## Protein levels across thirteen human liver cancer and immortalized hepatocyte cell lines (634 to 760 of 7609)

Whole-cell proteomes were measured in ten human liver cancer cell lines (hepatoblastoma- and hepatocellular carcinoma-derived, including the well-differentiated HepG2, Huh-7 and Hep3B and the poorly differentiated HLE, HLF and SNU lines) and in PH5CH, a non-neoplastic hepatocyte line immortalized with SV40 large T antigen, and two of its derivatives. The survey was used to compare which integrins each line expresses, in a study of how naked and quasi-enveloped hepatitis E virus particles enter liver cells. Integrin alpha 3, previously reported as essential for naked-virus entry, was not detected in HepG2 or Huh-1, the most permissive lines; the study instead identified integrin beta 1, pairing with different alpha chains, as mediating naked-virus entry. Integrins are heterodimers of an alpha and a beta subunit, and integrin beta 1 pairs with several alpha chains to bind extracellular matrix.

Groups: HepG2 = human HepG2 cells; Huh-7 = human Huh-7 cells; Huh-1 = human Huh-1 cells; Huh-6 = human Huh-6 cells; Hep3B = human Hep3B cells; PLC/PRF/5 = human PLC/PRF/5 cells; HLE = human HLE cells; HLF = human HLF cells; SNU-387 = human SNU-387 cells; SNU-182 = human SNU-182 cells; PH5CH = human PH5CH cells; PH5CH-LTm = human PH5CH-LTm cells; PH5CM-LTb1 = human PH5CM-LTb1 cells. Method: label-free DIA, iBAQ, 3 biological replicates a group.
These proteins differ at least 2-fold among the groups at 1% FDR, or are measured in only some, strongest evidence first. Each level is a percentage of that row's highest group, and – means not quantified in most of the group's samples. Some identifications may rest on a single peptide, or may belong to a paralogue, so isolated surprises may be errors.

Symbol	Description	HepG2	Huh-7	Huh-1	Huh-6	Hep3B	PLC/PRF/5	HLE	HLF	SNU-387	SNU-182	PH5CH	PH5CH-LTm	PH5CM-LTb1
ITGA5	Integrin alpha-5	–	58	13	21	16	97	78	83	100	38	68	70	40
MAP2K4	Dual specificity mitogen-activated protein kinase kinase 4	14	16	15	16	11	12	5	7	11	100	9	6	8
GBA2	Non-lysosomal glucosylceramidase	15	89	31	81	48	100	<1	–	7	36	–	6	–
RP2	Protein XRP2	11	37	36	100	25	37	11	12	50	24	18	16	28
HYOU1	Hypoxia up-regulated protein 1	74	41	26	32	27	100	19	23	22	27	15	14	14
SKP2	S-phase kinase-associated protein 2	34	100	27	72	90	3	13	21	11	44	59	85	80
EPHX2	Bifunctional epoxide hydrolase 2	81	85	30	63	32	100	–	–	10	3	–	<1	1
GSN	Gelsolin	29	38	8	62	16	28	32	29	100	62	40	45	44
MYLK	Myosin light chain kinase, smooth muscle	34	28	15	6	34	–	21	19	100	15	44	67	39
SORBS1	Sorbin and SH3 domain-containing protein 1	73	50	12	16	38	100	–	<1	–	1	–	<1	–
TMEM65	Transmembrane protein 65	10	19	18	41	7	7	22	21	69	100	60	77	100
DGAT1	Diacylglycerol O-acyltransferase 1	100	54	29	69	12	20	6	5	9	38	10	18	17
MANBA	Beta-mannosidase	100	50	–	63	79	100	–	–	<1	24	4	–	3
SLC29A1	Equilibrative nucleoside transporter 1	48	32	49	64	37	50	79	74	53	2	100	83	86
SAMHD1	Deoxynucleoside triphosphate triphosphohydrolase SAMHD1	64	13	29	100	9	30	33	44	34	14	37	43	48
ANK1	Ankyrin-1	<1	1	<1	60	<1	–	10	2	5	<1	51	64	100
PRTFDC1	Phosphoribosyltransferase domain-containing protein 1	9	20	28	100	1	9	61	41	88	3	19	15	13
CHMP2A	Charged multivesicular body protein 2a	10	33	77	26	71	95	65	79	100	52	41	37	23
STIL	SCL-interrupting locus protein	5	31	100	50	20	38	13	14	65	18	19	23	19
PLAAT3	Phospholipase A and acyltransferase 3	–	100	30	29	6	51	66	71	9	3	62	57	97
SPC24	Kinetochore protein Spc24	6	32	21	14	38	15	46	40	97	41	75	95	100
MTARC2	Mitochondrial amidoxime reducing component 2	52	44	100	11	65	42	4	2	71	31	52	59	61
DBN1	Drebrin	12	100	18	21	73	4	42	27	18	77	76	71	75
FKBP10	Peptidyl-prolyl cis-trans isomerase FKBP10	31	19	–	33	32	31	35	39	36	100	18	23	19
DDC	Aromatic-L-amino-acid decarboxylase	33	12	100	81	<1	–	–	–	–	–	–	–	–
APOE	Apolipoprotein E	64	97	20	78	100	84	8	4	25	24	8	13	16
CTPS2	CTP synthase 2	14	13	8	11	17	25	5	8	10	100	7	5	7
KIF2C	Kinesin-like protein KIF2C	11	41	32	100	31	22	52	56	17	17	53	81	77
DDAH1	N(G),N(G)-dimethylarginine dimethylaminohydrolase 1	49	23	69	43	48	65	11	13	100	21	25	27	31
TCIRG1	V-type proton ATPase 116 kDa subunit a 3	15	15	9	5	15	10	38	45	100	2	29	24	24
HNF1B	Hepatocyte nuclear factor 1-beta	<1	51	–	–	55	62	100	83	–	–	66	15	14
LIMCH1	LIM and calponin homology domains-containing protein 1	<1	2	34	–	4	–	3	31	100	57	6	<1	5
NSD2	Histone-lysine N-methyltransferase NSD2	16	51	8	30	38	14	99	100	12	4	39	32	26
TAMM41	Phosphatidate cytidylyltransferase, mitochondrial	72	22	47	37	37	25	14	11	38	100	26	6	7
FTH1	Ferritin heavy chain	15	100	8	7	10	5	25	14	69	30	31	68	60
AGPS	Alkyldihydroxyacetonephosphate synthase, peroxisomal	13	100	13	73	52	77	40	34	78	42	32	31	37
MYO1E	Unconventional myosin-Ie	18	31	42	23	32	100	30	25	17	8	28	22	21
FAM8A1	Protein FAM8A1	70	22	29	7	72	100	15	16	25	19	12	16	16
AGFG2	Arf-GAP domain and FG repeat-containing protein 2	38	100	18	20	31	41	7	10	9	8	9	13	12
STRBP	Spermatid perinuclear RNA-binding protein	70	100	76	85	85	60	45	48	3	47	41	27	43
ABCB1	ATP-dependent translocase ABCB1	46	36	27	–	28	2	3	4	–	–	100	68	49
CTSB	Cathepsin B	100	14	7	53	7	20	46	26	86	16	13	22	15
PPM1H	Protein phosphatase 1H	51	31	–	22	35	26	5	8	–	100	45	42	42
MSI2	RNA-binding protein Musashi homolog 2	100	85	44	82	48	54	21	23	8	46	19	16	26
CEP55	Centrosomal protein of 55 kDa	2	36	37	8	29	28	100	93	64	17	55	53	70
NANS	N-acetylneuraminate-9-phosphate synthase	79	33	24	30	15	40	17	14	100	32	31	36	33
RNASET2	Ribonuclease T2	100	6	16	16	8	74	–	2	17	39	7	7	7
HSPG2	Basement membrane-specific heparan sulfate proteoglycan core protein	31	24	3	100	89	40	14	18	10	29	20	15	30
LRATD2	Protein LRATD2	–	–	–	8	–	–	–	<1	–	100	20	–	–
ANKLE2	Ankyrin repeat and LEM domain-containing protein 2	17	36	7	72	69	50	36	46	55	100	45	38	30
HEBP2	Heme-binding protein 2	14	26	20	6	8	9	10	8	100	39	11	8	7
GBP2	Guanylate-binding protein 2	8	7	27	–	5	62	2	4	100	2	–	2	–
GLRX	Glutaredoxin-1	58	27	64	30	2	100	1	19	30	31	4	6	4
RAB3B	Ras-related protein Rab-3B	2	33	34	39	29	10	22	41	10	14	57	90	100
GLB1	Beta-galactosidase	100	67	40	68	42	41	17	16	89	77	14	14	17
TOMM5	Mitochondrial import receptor subunit TOM5 homolog	61	59	98	45	55	100	28	45	–	37	34	–	3
ASL	Argininosuccinate lyase	100	9	27	33	49	23	3	8	23	3	4	2	2
ARHGEF17	Rho guanine nucleotide exchange factor 17	10	14	–	10	3	1	16	27	100	62	23	5	10
ARB2A	Cotranscriptional regulator ARB2A	34	13	15	14	8	4	17	19	44	100	18	27	13
PRR36	Proline-rich protein 36	<1	–	–	8	100	1	2	1	–	2	30	4	24
SELENOF	Selenoprotein F	28	29	11	20	42	25	6	5	100	52	23	22	27
MAPK13	Mitogen-activated protein kinase 13	38	<1	–	15	100	–	–	–	2	–	–	–	–
EFEMP1	EGF-containing fibulin-like extracellular matrix protein 1	<1	4	–	<1	<1	–	–	–	100	70	13	2	3
ELAC2	Zinc phosphodiesterase ELAC protein 2	14	16	37	19	22	15	14	22	6	100	19	15	17
EPB41L5	Band 4.1-like protein 5	60	100	31	48	31	61	9	5	1	64	18	10	14
ERLIN1	Erlin-1	67	48	38	63	44	96	94	100	86	11	36	54	44
WIPI1	WD repeat domain phosphoinositide-interacting protein 1	34	42	4	14	19	100	6	8	51	25	7	7	6
ECT2	Protein ECT2	8	46	45	100	80	60	21	21	17	11	72	60	64
ABLIM3	Actin-binding LIM protein 3	2	10	17	–	4	1	–	–	100	–	<1	–	4
MTF2	Metal-response element-binding transcription factor 2	49	61	100	41	69	67	52	62	4	52	69	82	96
KIF13B	Kinesin-like protein KIF13B	59	99	22	24	100	83	17	11	26	5	36	28	37
RCN1	Reticulocalbin-1	9	9	10	31	30	10	22	19	100	49	19	34	18
PPP3CA	Protein phosphatase 3 catalytic subunit alpha	26	36	19	9	40	10	27	26	100	92	42	63	56
NTPCR	Cancer-related nucleoside-triphosphatase	51	30	50	93	91	53	58	73	48	100	17	16	12
RAI1	Retinoic acid-induced protein 1	20	14	25	17	26	4	16	21	13	100	25	17	19
PPM1F	Protein phosphatase 1F	7	13	7	6	7	4	6	12	13	100	10	9	7
SLC35F6	Solute carrier family 35 member F6	61	25	38	100	4	57	60	74	74	80	65	97	82
RECQL4	ATP-dependent DNA helicase Q4	2	43	53	42	46	14	21	17	–	24	100	58	75
GDF15	Growth/differentiation factor 15	71	33	8	75	20	100	–	–	–	–	2	6	2
ITPKA	Inositol-trisphosphate 3-kinase A	98	98	56	69	100	5	–	5	4	9	5	2	2
KIFC1	Kinesin-like protein KIFC1	27	48	29	59	100	34	74	81	72	9	78	84	82
PGD	6-phosphogluconate dehydrogenase, decarboxylating	19	33	100	23	19	78	11	13	16	14	11	14	13
RHPN2	Rhophilin-2	23	35	32	59	43	100	22	40	4	67	29	28	27
PLD1	Phospholipase D1	52	91	2	80	65	100	13	47	5	12	2	2	4
EPB41L1	Band 4.1-like protein 1	25	3	100	12	–	20	1	<1	17	41	18	6	20
DYSF	Dysferlin	–	3	–	27	–	–	11	10	19	4	100	72	41
BCAS1	Breast carcinoma-amplified sequence 1	3	–	100	4	4	74	–	–	<1	–	–	–	<1
P4HB	Protein disulfide-isomerase	58	76	27	33	59	91	18	20	100	35	15	18	16
PPP6R2	Serine/threonine-protein phosphatase 6 regulatory subunit 2	50	99	20	33	100	34	19	19	17	8	15	11	4
MYL6B	Myosin light chain 6B	3	17	6	6	9	5	27	14	100	31	36	47	39
CFI	Complement factor I	100	25	10	16	35	2	4	5	26	23	9	19	18
NEU1	Sialidase-1	46	30	11	–	70	100	9	16	22	5	19	15	11
MCAM	Cell surface glycoprotein MUC18	24	26	–	36	24	3	5	2	100	75	94	51	62
EBP	3-beta-hydroxysteroid-Delta(8),Delta(7)-isomerase	19	100	61	39	24	33	15	17	22	12	26	5	6
CD58	Lymphocyte function-associated antigen 3	7	4	9	8	7	10	14	11	100	8	20	35	33
PGM3	Phosphoacetylglucosamine mutase	49	62	33	33	36	100	24	26	80	27	13	11	12
PACSIN3	Protein kinase C and casein kinase substrate in neurons protein 3	100	53	46	42	86	45	23	29	11	16	60	81	82
FLRT3	Leucine-rich repeat transmembrane protein FLRT3	12	100	25	46	34	7	3	2	–	26	4	–	–
PTPRE	Receptor-type tyrosine-protein phosphatase epsilon	–	<1	5	19	–	–	8	22	100	30	6	–	–
SLC3A2	Amino acid transporter heavy chain SLC3A2	58	75	32	33	26	32	12	13	20	62	78	89	100
FBXO17	F-box only protein 17	16	3	4	6	20	15	100	80	–	33	14	13	17
RPS6KA4	Ribosomal protein S6 kinase alpha-4	22	9	36	32	16	15	73	74	45	14	76	87	100
KIAA1217	Sickle tail protein homolog	49	27	28	69	24	6	24	20	100	13	4	<1	<1
SULT1C4	Sulfotransferase 1C4	2	100	–	–	60	91	8	39	–	<1	4	7	6
ENOSF1	Mitochondrial enolase superfamily member 1	15	2	63	7	21	100	17	31	14	17	25	39	37
GALT	Galactose-1-phosphate uridylyltransferase	40	78	73	29	48	100	12	10	13	47	10	5	9
SARG	Specifically androgen-regulated gene protein	<1	2	12	72	100	–	–	–	<1	4	2	<1	3
CTSE	Cathepsin E	5	100	7	43	6	–	2	3	–	2	3	–	4
TAPT1	Transmembrane anterior posterior transformation protein 1 homolog	22	88	2	–	100	76	18	14	20	28	8	5	6
PLK1	Serine/threonine-protein kinase PLK1	24	31	13	69	63	24	48	45	24	10	87	94	100
FAHD1	Oxaloacetate tautomerase FAHD1, mitochondrial	100	22	45	8	43	64	75	63	35	57	28	21	19
KSR1	Kinase suppressor of Ras 1	6	3	4	23	1	3	34	27	<1	100	23	15	10
GSR	Glutathione reductase, mitochondrial	93	100	80	32	56	94	30	24	44	10	24	24	28
NRCAM	Neuronal cell adhesion molecule	1	22	100	6	3	<1	1	1	1	<1	<1	–	<1
KEAP1	Kelch-like ECH-associated protein 1	24	51	66	13	61	24	34	35	100	25	91	83	82
OXCT1	Succinyl-CoA:3-ketoacid coenzyme A transferase 1, mitochondrial	14	11	–	–	–	–	26	26	60	100	57	52	52
MCCC1	Methylcrotonoyl-CoA carboxylase subunit alpha, mitochondrial	61	54	100	45	55	65	8	7	28	26	36	30	28
PLEKHO2	Pleckstrin homology domain-containing family O member 2	10	5	6	17	7	7	11	17	100	31	34	55	41
SARM1	NAD(+) hydrolase SARM1	<1	–	–	25	–	100	4	1	<1	56	1	<1	–
INIP	SOSS complex subunit C	60	87	95	100	69	82	50	59	9	43	86	8	2
PALM	Paralemmin-1	26	2	6	–	39	1	4	–	–	100	34	15	23
MYH14	Myosin-14	70	46	94	54	100	50	5	<1	<1	23	<1	–	2
AFAP1L2	Actin filament-associated protein 1-like 2	–	–	–	–	–	–	100	92	49	3	9	4	<1
HSD17B8	(3R)-3-hydroxyacyl-CoA dehydrogenase	100	22	36	18	66	46	–	54	30	4	22	20	25
ARL2BP	ADP-ribosylation factor-like protein 2-binding protein	55	35	19	28	4	20	100	49	93	54	30	52	62
P3H2	Prolyl 3-hydroxylase 2	4	40	3	35	7	14	63	100	52	73	36	42	47
COL6A3	Collagen alpha-3(VI) chain	2	2	2	1	2	2	2	2	100	3	<1	2	<1